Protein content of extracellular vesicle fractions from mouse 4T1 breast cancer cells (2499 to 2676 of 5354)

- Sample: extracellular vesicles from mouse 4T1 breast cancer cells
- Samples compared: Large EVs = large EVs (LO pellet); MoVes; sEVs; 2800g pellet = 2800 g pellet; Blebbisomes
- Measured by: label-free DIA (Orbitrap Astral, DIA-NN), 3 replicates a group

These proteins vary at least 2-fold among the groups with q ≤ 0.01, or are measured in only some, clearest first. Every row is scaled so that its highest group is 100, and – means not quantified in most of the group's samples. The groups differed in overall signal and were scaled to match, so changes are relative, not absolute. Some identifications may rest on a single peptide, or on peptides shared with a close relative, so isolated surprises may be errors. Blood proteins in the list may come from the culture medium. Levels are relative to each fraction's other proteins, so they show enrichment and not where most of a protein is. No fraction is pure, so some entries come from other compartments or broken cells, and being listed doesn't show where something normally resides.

Gatad2b (Transcriptional repressor p66-beta): Large EVs = 21, MoVes = –, sEVs = 100, 2800g pellet = 20, Blebbisomes = 10; Slc7a6 (Y+L amino acid transporter 2): Large EVs = 35, MoVes = 100, sEVs = 25, 2800g pellet = 42, Blebbisomes = 42; Dock7 (Dedicator of cytokinesis protein 7): Large EVs = 95, MoVes = 21, sEVs = 74, 2800g pellet = 54, Blebbisomes = 100; Cnbp (CCHC-type zinc finger nucleic acid binding protein): Large EVs = 88, MoVes = 18, sEVs = 55, 2800g pellet = 100, Blebbisomes = 62; Gnptg (N-acetylglucosamine-1-phosphotransferase subunit gamma): Large EVs = 13, MoVes = 100, sEVs = 15, 2800g pellet = 33, Blebbisomes = 24; Nhsl1 (NHS-like protein 1): Large EVs = 16, MoVes = –, sEVs = 100, 2800g pellet = 8, Blebbisomes = 34; Elp1 (Elongator complex protein 1): Large EVs = 100, MoVes = 13, sEVs = 88, 2800g pellet = 59, Blebbisomes = 70; Gart (Trifunctional purine biosynthetic protein adenosine-3): Large EVs = 100, MoVes = 26, sEVs = 61, 2800g pellet = 52, Blebbisomes = 59; Nt5c (5'(3')-deoxyribonucleotidase, cytosolic type): Large EVs = 76, MoVes = 20, sEVs = 100, 2800g pellet = 48, Blebbisomes = 44; Fads3 (Fatty acid desaturase 3): Large EVs = 20, MoVes = 13, sEVs = 10, 2800g pellet = 100, Blebbisomes = 29; Xpot (Exportin-T): Large EVs = 100, MoVes = 14, sEVs = 92, 2800g pellet = 52, Blebbisomes = 66; Trim28 (Transcription intermediary factor 1-beta): Large EVs = 54, MoVes = –, sEVs = 100, 2800g pellet = 20, Blebbisomes = 52; Cers6 (Ceramide synthase 6): Large EVs = 21, MoVes = 100, sEVs = –, 2800g pellet = 72, Blebbisomes = 93; Mprip (Myosin phosphatase Rho-interacting protein): Large EVs = 100, MoVes = 40, sEVs = 17, 2800g pellet = 84, Blebbisomes = 75; Rab5a (Ras-related protein Rab-5A): Large EVs = 84, MoVes = 20, sEVs = 100, 2800g pellet = 73, Blebbisomes = 30; Ipo9 (Importin-9): Large EVs = 100, MoVes = 23, sEVs = 49, 2800g pellet = 64, Blebbisomes = 81; Timm21 (Mitochondrial import inner membrane translocase subunit Tim21): Large EVs = 16, MoVes = 13, sEVs = –, 2800g pellet = 100, Blebbisomes = 74; Slc9a1 (Sodium/hydrogen exchanger 1): Large EVs = 39, MoVes = 100, sEVs = 21, 2800g pellet = 38, Blebbisomes = 27; Slc30a6 (Zinc transporter 6): Large EVs = 16, MoVes = 100, sEVs = 25, 2800g pellet = 71, Blebbisomes = 14; Sirt5 (NAD-dependent protein deacylase sirtuin-5, mitochondrial): Large EVs = 14, MoVes = 100, sEVs = 8, 2800g pellet = 25, Blebbisomes = 29; Fkbp8 (Peptidyl-prolyl cis-trans isomerase FKBP8): Large EVs = 64, MoVes = 73, sEVs = 13, 2800g pellet = 73, Blebbisomes = 100.
Ovca2 (Esterase OVCA2): Large EVs = 21, MoVes = 100, sEVs = 21, 2800g pellet = 8, Blebbisomes = 34; Slc35a1 (CMP-sialic acid transporter): Large EVs = 25, MoVes = 93, sEVs = 25, 2800g pellet = 100, Blebbisomes = 47; Serinc1 (Serine incorporator 1): Large EVs = 26, MoVes = 100, sEVs = 57, 2800g pellet = 43, Blebbisomes = 79; Stard3nl (STARD3 N-terminal-like protein): Large EVs = 24, MoVes = 100, sEVs = 47, 2800g pellet = 48, Blebbisomes = 65; Commd5 (COMM domain-containing protein 5): Large EVs = 100, MoVes = 14, sEVs = 50, 2800g pellet = 99, Blebbisomes = 67; Rap2a (Ras-related protein Rap-2a): Large EVs = 42, MoVes = 13, sEVs = 99, 2800g pellet = 11, Blebbisomes = 100; Atp6v1h (V-type proton ATPase subunit H): Large EVs = 77, MoVes = 20, sEVs = 47, 2800g pellet = 100, Blebbisomes = 68; Khdrbs1 (KH domain-containing, RNA-binding, signal transduction-associated protein 1): Large EVs = 95, MoVes = 16, sEVs = 100, 2800g pellet = 54, Blebbisomes = 48; Timp2 (Metalloproteinase inhibitor 2): Large EVs = 16, MoVes = 100, sEVs = 22, 2800g pellet = 25, Blebbisomes = 29; Lmnb1 (Lamin-B1): Large EVs = 100, MoVes = 19, sEVs = 40, 2800g pellet = 80, Blebbisomes = 38; Vta1 (Vacuolar protein sorting-associated protein VTA1 homolog): Large EVs = 41, MoVes = 36, sEVs = 100, 2800g pellet = 20, Blebbisomes = 28; Asb6 (Ankyrin repeat and SOCS box protein 6): Large EVs = 5, MoVes = 56, sEVs = –, 2800g pellet = 5, Blebbisomes = 100; Hyi (Putative hydroxypyruvate isomerase): Large EVs = 46, MoVes = 100, sEVs = 22, 2800g pellet = 45, Blebbisomes = 37; Uba1 (Ubiquitin-like modifier-activating enzyme 1): Large EVs = 98, MoVes = 31, sEVs = 100, 2800g pellet = 54, Blebbisomes = 51; Slc30a5 (Proton-coupled zinc antiporter SLC30A5): Large EVs = 17, MoVes = 100, sEVs = 15, 2800g pellet = 39, Blebbisomes = 36; Tpd52l2 (Tumor protein D54): Large EVs = 77, MoVes = 28, sEVs = 22, 2800g pellet = 100, Blebbisomes = 66; Gpd1l (Glycerol-3-phosphate dehydrogenase 1-like protein): Large EVs = 100, MoVes = 24, sEVs = 51, 2800g pellet = 49, Blebbisomes = 62; Nat2 (Arylamine N-acetyltransferase 2): Large EVs = 53, MoVes = –, sEVs = 100, 2800g pellet = 11, Blebbisomes = 38; Aarsd1 (Alanyl-tRNA editing protein Aarsd1): Large EVs = 74, MoVes = 21, sEVs = 57, 2800g pellet = 22, Blebbisomes = 100; Aars1 (Alanine--tRNA ligase, cytoplasmic): Large EVs = 100, MoVes = 32, sEVs = 83, 2800g pellet = 52, Blebbisomes = 48; Lcp1 (Plastin-2): Large EVs = 40, MoVes = 100, sEVs = 29, 2800g pellet = 30, Blebbisomes = 48.
Vamp3 (Vesicle-associated membrane protein 3): Large EVs = 12, MoVes = 76, sEVs = 40, 2800g pellet = 56, Blebbisomes = 100; Ccdc120 (Coiled-coil domain-containing protein 120): Large EVs = 35, MoVes = –, sEVs = 100, 2800g pellet = 7, Blebbisomes = 65; Anapc4 (Anaphase-promoting complex subunit 4): Large EVs = 42, MoVes = 13, sEVs = 100, 2800g pellet = 40, Blebbisomes = 34; Abhd4 ((Lyso)-N-acylphosphatidylethanolamine lipase): Large EVs = 37, MoVes = –, sEVs = 19, 2800g pellet = 68, Blebbisomes = 100; Bzw1 (eIF5-mimic protein 2): Large EVs = 83, MoVes = 21, sEVs = 83, 2800g pellet = 60, Blebbisomes = 100; Slc30a1 (Proton-coupled zinc antiporter SLC30A1): Large EVs = 28, MoVes = 100, sEVs = 32, 2800g pellet = 21, Blebbisomes = 55; Uaca (Uveal autoantigen with coiled-coil domains and ankyrin repeats): Large EVs = 93, MoVes = 54, sEVs = 24, 2800g pellet = 55, Blebbisomes = 100; Snrpb (Small nuclear ribonucleoprotein-associated protein B): Large EVs = 100, MoVes = 14, sEVs = 87, 2800g pellet = 99, Blebbisomes = 27; Crls1 (Cardiolipin synthase (CMP-forming)): Large EVs = 8, MoVes = 45, sEVs = –, 2800g pellet = 41, Blebbisomes = 100; Bst2 (Bone marrow stromal antigen 2): Large EVs = 74, MoVes = 100, sEVs = 78, 2800g pellet = 74, Blebbisomes = 23; Clpb (Mitochondrial disaggregase): Large EVs = 14, MoVes = 12, sEVs = 11, 2800g pellet = 18, Blebbisomes = 100; Cnp (2',3'-cyclic-nucleotide 3'-phosphodiesterase): Large EVs = 47, MoVes = 54, sEVs = 100, 2800g pellet = 28, Blebbisomes = 26; Snx1 (Sorting nexin-1): Large EVs = 100, MoVes = 22, sEVs = 37, 2800g pellet = 91, Blebbisomes = 58; Dnaaf5 (Dynein axonemal assembly factor 5): Large EVs = 52, MoVes = –, sEVs = 32, 2800g pellet = 17, Blebbisomes = 100; Rab3gap1 (Rab3 GTPase-activating protein catalytic subunit): Large EVs = 100, MoVes = 19, sEVs = 46, 2800g pellet = 43, Blebbisomes = 73; Capzb (F-actin-capping protein subunit beta): Large EVs = 54, MoVes = 71, sEVs = 29, 2800g pellet = 49, Blebbisomes = 100; Cherp (Calcium homeostasis endoplasmic reticulum protein): Large EVs = 64, MoVes = 16, sEVs = 100, 2800g pellet = 49, Blebbisomes = 63; Ubac2 (Ubiquitin-associated domain-containing protein 2): Large EVs = 11, MoVes = 13, sEVs = 100, 2800g pellet = 13, Blebbisomes = 18; Map3k20 (Mitogen-activated protein kinase kinase kinase 20): Large EVs = 100, MoVes = 18, sEVs = 85, 2800g pellet = 34, Blebbisomes = 72; Nit1 (Deaminated glutathione amidase): Large EVs = 51, MoVes = 100, sEVs = 18, 2800g pellet = 68, Blebbisomes = 38; Slc39a4 (Zinc transporter ZIP4): Large EVs = 16, MoVes = 100, sEVs = 31, 2800g pellet = 22, Blebbisomes = 17.
Dtd1 (D-aminoacyl-tRNA deacylase 1): Large EVs = 46, MoVes = 100, sEVs = 18, 2800g pellet = 57, Blebbisomes = 55; Fus (RNA-binding protein FUS): Large EVs = 33, MoVes = 26, sEVs = 39, 2800g pellet = 21, Blebbisomes = 100; Bysl (Bystin): Large EVs = 55, MoVes = 12, sEVs = 65, 2800g pellet = 23, Blebbisomes = 100; Mblac2 (Acyl-coenzyme A thioesterase MBLAC2): Large EVs = 49, MoVes = 100, sEVs = 26, 2800g pellet = 96, Blebbisomes = 46; Lypla1 (Acyl-protein thioesterase 1): Large EVs = 39, MoVes = 100, sEVs = 26, 2800g pellet = 38, Blebbisomes = 74; Ttll12 (Tubulin--tyrosine ligase-like protein 12): Large EVs = 96, MoVes = 25, sEVs = 100, 2800g pellet = 60, Blebbisomes = 49; Gla (Alpha-galactosidase A): Large EVs = 22, MoVes = 100, sEVs = 34, 2800g pellet = 84, Blebbisomes = 28; Abhd6 (Monoacylglycerol lipase ABHD6): Large EVs = 70, MoVes = 62, sEVs = 15, 2800g pellet = 37, Blebbisomes = 100; Uso1 (General vesicular transport factor p115): Large EVs = 100, MoVes = 16, sEVs = 59, 2800g pellet = 67, Blebbisomes = 50; Mcfd2 (Multiple coagulation factor deficiency protein 2 homolog): Large EVs = 30, MoVes = 57, sEVs = 16, 2800g pellet = 100, Blebbisomes = 11; Ska1 (SKA complex subunit 1): Large EVs = 43, MoVes = –, sEVs = 16, 2800g pellet = 97, Blebbisomes = 100; Pabpn1 (Polyadenylate-binding protein 2): Large EVs = 100, MoVes = 15, sEVs = 65, 2800g pellet = 76, Blebbisomes = 55; Pepd (Xaa-Pro dipeptidase): Large EVs = 43, MoVes = 100, sEVs = 19, 2800g pellet = 44, Blebbisomes = 23; Caprin1 (Caprin-1): Large EVs = 89, MoVes = 27, sEVs = 31, 2800g pellet = 99, Blebbisomes = 100; Mcm7 (DNA replication licensing factor MCM7): Large EVs = 47, MoVes = –, sEVs = 100, 2800g pellet = 21, Blebbisomes = 33; Gtpbp6 (Putative GTP-binding protein 6): Large EVs = 13, MoVes = 20, sEVs = –, 2800g pellet = 24, Blebbisomes = 100; Ubr4 (E3 ubiquitin-protein ligase UBR4): Large EVs = 57, MoVes = 11, sEVs = 100, 2800g pellet = 32, Blebbisomes = 36; Ube2m (NEDD8-conjugating enzyme Ubc12): Large EVs = 100, MoVes = 30, sEVs = 94, 2800g pellet = 73, Blebbisomes = 64; Ptprj (Receptor-type tyrosine-protein phosphatase eta): Large EVs = 24, MoVes = 100, sEVs = 34, 2800g pellet = 34, Blebbisomes = 20; Fbln1 (Fibulin-1): Large EVs = 15, MoVes = 12, sEVs = 100, 2800g pellet = 43, Blebbisomes = –; Lsm8 (U6 snRNA-associated Sm-like protein LSm8): Large EVs = 100, MoVes = 19, sEVs = 44, 2800g pellet = 77, Blebbisomes = 37.
Xrcc5 (X-ray repair cross-complementing protein 5): Large EVs = 21, MoVes = –, sEVs = 100, 2800g pellet = 29, Blebbisomes = 29; Itga5 (Integrin alpha-5): Large EVs = 49, MoVes = 53, sEVs = 100, 2800g pellet = 59, Blebbisomes = 31; Stam (Signal transducing adapter molecule 1): Large EVs = 41, MoVes = 24, sEVs = 100, 2800g pellet = 27, Blebbisomes = 31; Pigw (Glucosaminyl-phosphatidylinositol-acyltransferase PIGW): Large EVs = 21, MoVes = 100, sEVs = –, 2800g pellet = 68, Blebbisomes = 78; Mrps18c (Small ribosomal subunit protein bS18m): Large EVs = 11, MoVes = 65, sEVs = –, 2800g pellet = 9, Blebbisomes = 100; Gna11 (Guanine nucleotide-binding protein subunit alpha-11): Large EVs = 55, MoVes = 76, sEVs = 74, 2800g pellet = 30, Blebbisomes = 100; Cpe (Carboxypeptidase E): Large EVs = 34, MoVes = 100, sEVs = 34, 2800g pellet = 78, Blebbisomes = 25; Macroh2a2 (Core histone macro-H2A.2): Large EVs = 12, MoVes = –, sEVs = 100, 2800g pellet = 13, Blebbisomes = 33; Prkag1 (5'-AMP-activated protein kinase subunit gamma-1): Large EVs = 100, MoVes = 28, sEVs = 86, 2800g pellet = 32, Blebbisomes = 68; Hsph1 (Heat shock protein 105 kDa): Large EVs = 93, MoVes = 46, sEVs = 86, 2800g pellet = 32, Blebbisomes = 100; Slc9a8 (Sodium/hydrogen exchanger 8): Large EVs = 32, MoVes = –, sEVs = 18, 2800g pellet = 100, Blebbisomes = 11; Plaa (Phospholipase A-2-activating protein): Large EVs = 100, MoVes = 24, sEVs = 62, 2800g pellet = 75, Blebbisomes = 57; Ube2e3 (Ubiquitin-conjugating enzyme E2 E3): Large EVs = 98, MoVes = 24, sEVs = 52, 2800g pellet = 31, Blebbisomes = 100; Kctd12 (BTB/POZ domain-containing protein KCTD12): Large EVs = 26, MoVes = 100, sEVs = 33, 2800g pellet = 11, Blebbisomes = 61; Tspan15 (Tetraspanin-15): Large EVs = 25, MoVes = 40, sEVs = 100, 2800g pellet = 13, Blebbisomes = 35; Tmem248 (Transmembrane protein 248): Large EVs = 18, MoVes = 100, sEVs = 98, 2800g pellet = 30, Blebbisomes = 68; Notch2 (Neurogenic locus notch homolog protein 2): Large EVs = 35, MoVes = 33, sEVs = 100, 2800g pellet = 56, Blebbisomes = 21; Reep6 (Receptor expression-enhancing protein 6): Large EVs = 40, MoVes = 9, sEVs = 13, 2800g pellet = 100, Blebbisomes = 40; Actr2 (Actin-related protein 2): Large EVs = 52, MoVes = 28, sEVs = 33, 2800g pellet = 48, Blebbisomes = 100; Capza2 (F-actin-capping protein subunit alpha-2): Large EVs = 61, MoVes = 55, sEVs = 29, 2800g pellet = 58, Blebbisomes = 100; Pdgfa (Platelet-derived growth factor subunit A): Large EVs = 16, MoVes = 100, sEVs = 60, 2800g pellet = 27, Blebbisomes = 17.
Psmg2 (Proteasome assembly chaperone 2): Large EVs = 100, MoVes = 12, sEVs = 84, 2800g pellet = 57, Blebbisomes = 46; Ephx2 (Bifunctional epoxide hydrolase 2): Large EVs = 14, MoVes = –, sEVs = 100, 2800g pellet = –, Blebbisomes = 13; Chst12 (Carbohydrate sulfotransferase 12): Large EVs = 10, MoVes = 100, sEVs = 35, 2800g pellet = 44, Blebbisomes = 35; Eif3g (Eukaryotic translation initiation factor 3 subunit G): Large EVs = 100, MoVes = 17, sEVs = 45, 2800g pellet = 65, Blebbisomes = 93; Psmb8 (Proteasome subunit beta type-8): Large EVs = 70, MoVes = 20, sEVs = 89, 2800g pellet = 100, Blebbisomes = 22; Pip5k1c (Phosphatidylinositol 4-phosphate 5-kinase type-1 gamma): Large EVs = 28, MoVes = 58, sEVs = 100, 2800g pellet = 15, Blebbisomes = 65; Commd7 (COMM domain-containing protein 7): Large EVs = 100, MoVes = 13, sEVs = 39, 2800g pellet = 98, Blebbisomes = 58; Llgl1 (Lethal(2) giant larvae protein homolog 1): Large EVs = 71, MoVes = 41, sEVs = 100, 2800g pellet = 25, Blebbisomes = 53; Cyria (CYFIP-related Rac1 interactor A): Large EVs = –, MoVes = 100, sEVs = 9, 2800g pellet = 83, Blebbisomes = –; Cacybp (Calcyclin-binding protein): Large EVs = 100, MoVes = 43, sEVs = 24, 2800g pellet = 77, Blebbisomes = 52; Mcam (Cell surface glycoprotein MUC18): Large EVs = 52, MoVes = 100, sEVs = 38, 2800g pellet = 75, Blebbisomes = 30; Kdelr1 (ER lumen protein-retaining receptor 1): Large EVs = 26, MoVes = 100, sEVs = 5, 2800g pellet = 37, Blebbisomes = 28; Prkca (Protein kinase C alpha type): Large EVs = 100, MoVes = 20, sEVs = 27, 2800g pellet = 65, Blebbisomes = 31; Carhsp1 (Calcium-regulated heat stable protein 1): Large EVs = 76, MoVes = 16, sEVs = 100, 2800g pellet = 38, Blebbisomes = 45; Txnrd3 (Thioredoxin reductase 3): Large EVs = 36, MoVes = 100, sEVs = 9, 2800g pellet = 38, Blebbisomes = 33; Diaph1 (Protein diaphanous homolog 1): Large EVs = 100, MoVes = 28, sEVs = 50, 2800g pellet = 85, Blebbisomes = 62; Thop1 (Thimet oligopeptidase): Large EVs = 100, MoVes = 49, sEVs = 30, 2800g pellet = 84, Blebbisomes = 39; Csgalnact2 (Chondroitin sulfate N-acetylgalactosaminyltransferase 2): Large EVs = 17, MoVes = 100, sEVs = 15, 2800g pellet = 54, Blebbisomes = 16; Cnksr3 (Connector enhancer of kinase suppressor of ras 3): Large EVs = 13, MoVes = –, sEVs = 100, 2800g pellet = –, Blebbisomes = 14; Neurl3 (E3 ubiquitin-protein ligase NEURL3): Large EVs = 17, MoVes = 39, sEVs = 100, 2800g pellet = 8, Blebbisomes = 12; Dock1 (Dedicator of cytokinesis protein 1): Large EVs = 94, MoVes = 15, sEVs = 100, 2800g pellet = 90, Blebbisomes = 88.
Dynlt1 (Dynein light chain Tctex-type 1): Large EVs = 100, MoVes = 13, sEVs = 33, 2800g pellet = 76, Blebbisomes = 51; Dctn4 (Dynactin subunit 4): Large EVs = 79, MoVes = 12, sEVs = 47, 2800g pellet = 100, Blebbisomes = 35; Josd1 (Josephin-1): Large EVs = 17, MoVes = 43, sEVs = 100, 2800g pellet = –, Blebbisomes = 26; Snx9 (Sorting nexin-9): Large EVs = 100, MoVes = 29, sEVs = 81, 2800g pellet = 51, Blebbisomes = 49; Ddr2 (Discoidin domain-containing receptor 2): Large EVs = 25, MoVes = 100, sEVs = 72, 2800g pellet = 25, Blebbisomes = 34; Gne (Bifunctional UDP-N-acetylglucosamine 2-epimerase/N-acetylmannosamine kinase): Large EVs = 73, MoVes = 16, sEVs = 100, 2800g pellet = 28, Blebbisomes = 72; Dnajc7 (DnaJ homolog subfamily C member 7): Large EVs = 84, MoVes = 26, sEVs = 100, 2800g pellet = 35, Blebbisomes = 79; Slc30a7 (Zinc transporter 7): Large EVs = 42, MoVes = 100, sEVs = 23, 2800g pellet = 92, Blebbisomes = 84; Tgfbr3 (Transforming growth factor beta receptor type 3): Large EVs = 11, MoVes = –, sEVs = 100, 2800g pellet = 24, Blebbisomes = –; B4gat1 (Beta-1,4-glucuronyltransferase 1): Large EVs = 21, MoVes = 100, sEVs = 37, 2800g pellet = 51, Blebbisomes = 26; Mcee (Methylmalonyl-CoA epimerase, mitochondrial): Large EVs = 11, MoVes = 100, sEVs = –, 2800g pellet = 52, Blebbisomes = 48; Gale (UDP-glucose 4-epimerase): Large EVs = 100, MoVes = 19, sEVs = 76, 2800g pellet = 38, Blebbisomes = 38; Afdn (Afadin): Large EVs = 62, MoVes = 89, sEVs = 100, 2800g pellet = 27, Blebbisomes = 89; Chst14 (Carbohydrate sulfotransferase 14): Large EVs = 23, MoVes = 100, sEVs = 23, 2800g pellet = 48, Blebbisomes = 40; B3gat3 (Galactosylgalactosylxylosylprotein 3-beta-glucuronosyltransferase 3): Large EVs = 20, MoVes = 100, sEVs = 29, 2800g pellet = 93, Blebbisomes = 21; Vps35l (VPS35 endosomal protein-sorting factor-like): Large EVs = 94, MoVes = 23, sEVs = 46, 2800g pellet = 33, Blebbisomes = 100; Pcmtd1 (Protein-L-isoaspartate O-methyltransferase domain-containing protein 1): Large EVs = 23, MoVes = –, sEVs = 8, 2800g pellet = 100, Blebbisomes = 46; Prkcd (Protein kinase C delta type): Large EVs = 100, MoVes = 31, sEVs = 50, 2800g pellet = 60, Blebbisomes = 25; Psma1 (Proteasome subunit alpha type-1): Large EVs = 66, MoVes = 30, sEVs = 68, 2800g pellet = 100, Blebbisomes = 32; Fbxo21 (F-box only protein 21): Large EVs = 23, MoVes = 100, sEVs = 7, 2800g pellet = 6, Blebbisomes = 93; Lta4h (Leukotriene A-4 hydrolase): Large EVs = 100, MoVes = 87, sEVs = 29, 2800g pellet = 94, Blebbisomes = 53.
Cant1 (Soluble calcium-activated nucleotidase 1): Large EVs = 22, MoVes = 100, sEVs = 64, 2800g pellet = 56, Blebbisomes = 19; Thoc2 (THO complex subunit 2): Large EVs = 43, MoVes = –, sEVs = 100, 2800g pellet = 48, Blebbisomes = 20; Atp6v1g1 (V-type proton ATPase subunit G 1): Large EVs = 92, MoVes = 28, sEVs = 43, 2800g pellet = 100, Blebbisomes = 90; Ankzf1 (tRNA endonuclease ANKZF1): Large EVs = 17, MoVes = 100, sEVs = 10, 2800g pellet = 8, Blebbisomes = 7; Cpne1 (Copine-1): Large EVs = 100, MoVes = 13, sEVs = 51, 2800g pellet = 68, Blebbisomes = 19; Ptprk (Receptor-type tyrosine-protein phosphatase kappa): Large EVs = 23, MoVes = 92, sEVs = 100, 2800g pellet = 27, Blebbisomes = 53; Atp8a1 (Phospholipid-transporting ATPase IA): Large EVs = 49, MoVes = 44, sEVs = 20, 2800g pellet = 100, Blebbisomes = 53; Apeh (Acylamino-acid-releasing enzyme): Large EVs = 78, MoVes = 67, sEVs = 27, 2800g pellet = 100, Blebbisomes = 36; Nptxr (Neuronal pentraxin receptor): Large EVs = –, MoVes = 100, sEVs = 8, 2800g pellet = –, Blebbisomes = 14; Tnfrsf23 (Tumor necrosis factor receptor superfamily member 23): Large EVs = 18, MoVes = 100, sEVs = 62, 2800g pellet = 27, Blebbisomes = 14; Fitm2 (Acyl-coenzyme A diphosphatase FITM2): Large EVs = 25, MoVes = 59, sEVs = 11, 2800g pellet = 37, Blebbisomes = 100; Trip13 (Pachytene checkpoint protein 2 homolog): Large EVs = 100, MoVes = 21, sEVs = 65, 2800g pellet = 31, Blebbisomes = 89; Afg1l (AFG1-like ATPase): Large EVs = –, MoVes = 32, sEVs = –, 2800g pellet = 10, Blebbisomes = 100; Eif4e (Eukaryotic translation initiation factor 4E): Large EVs = 100, MoVes = 24, sEVs = 82, 2800g pellet = 78, Blebbisomes = 35; Gtpbp3 (5-taurinomethyluridine-[tRNA] synthase subunit GTPB3, mitochondrial): Large EVs = 16, MoVes = 27, sEVs = –, 2800g pellet = 23, Blebbisomes = 100; Rhot1 (Mitochondrial Rho GTPase 1): Large EVs = 31, MoVes = 54, sEVs = 5, 2800g pellet = 100, Blebbisomes = 56; Cgnl1 (Cingulin-like protein 1): Large EVs = 81, MoVes = 45, sEVs = 17, 2800g pellet = 57, Blebbisomes = 100; Psma6 (Proteasome subunit alpha type-6): Large EVs = 62, MoVes = 32, sEVs = 73, 2800g pellet = 100, Blebbisomes = 38; Pdp2 ([Pyruvate dehydrogenase [acetyl-transferring]]-phosphatase 2, mitochondrial): Large EVs = 9, MoVes = 74, sEVs = –, 2800g pellet = 7, Blebbisomes = 100; Msra (Mitochondrial peptide methionine sulfoxide reductase): Large EVs = 18, MoVes = 100, sEVs = 18, 2800g pellet = 12, Blebbisomes = 29; Arhgdia (Rho GDP-dissociation inhibitor 1): Large EVs = 33, MoVes = 100, sEVs = 29, 2800g pellet = 29, Blebbisomes = 30.
Hspa8 (Heat shock cognate 71 kDa protein): Large EVs = 42, MoVes = 100, sEVs = 74, 2800g pellet = 33, Blebbisomes = 50; Nudt5 (ADP-sugar pyrophosphatase): Large EVs = 100, MoVes = 14, sEVs = 71, 2800g pellet = 50, Blebbisomes = 41; Niban1 (Protein Niban 1): Large EVs = 100, MoVes = 17, sEVs = 58, 2800g pellet = 25, Blebbisomes = 42; Wdr70 (WD repeat-containing protein 70): Large EVs = 45, MoVes = –, sEVs = 100, 2800g pellet = 31, Blebbisomes = 18; Stard7 (StAR-related lipid transfer protein 7, mitochondrial): Large EVs = 15, MoVes = –, sEVs = 7, 2800g pellet = 13, Blebbisomes = 100; Ripk1 (Receptor-interacting serine/threonine-protein kinase 1): Large EVs = 96, MoVes = –, sEVs = 100, 2800g pellet = 13, Blebbisomes = 70; Rab7a (Ras-related protein Rab-7a): Large EVs = 69, MoVes = 32, sEVs = 100, 2800g pellet = 67, Blebbisomes = 54; Hmox2 (Heme oxygenase 2): Large EVs = 96, MoVes = 39, sEVs = 20, 2800g pellet = 100, Blebbisomes = 98; Dnajc5 (DnaJ homolog subfamily C member 5): Large EVs = 37, MoVes = 100, sEVs = 27, 2800g pellet = 70, Blebbisomes = 50; Ufsp2 (Ufm1-specific protease 2): Large EVs = 55, MoVes = 30, sEVs = 15, 2800g pellet = 100, Blebbisomes = 76.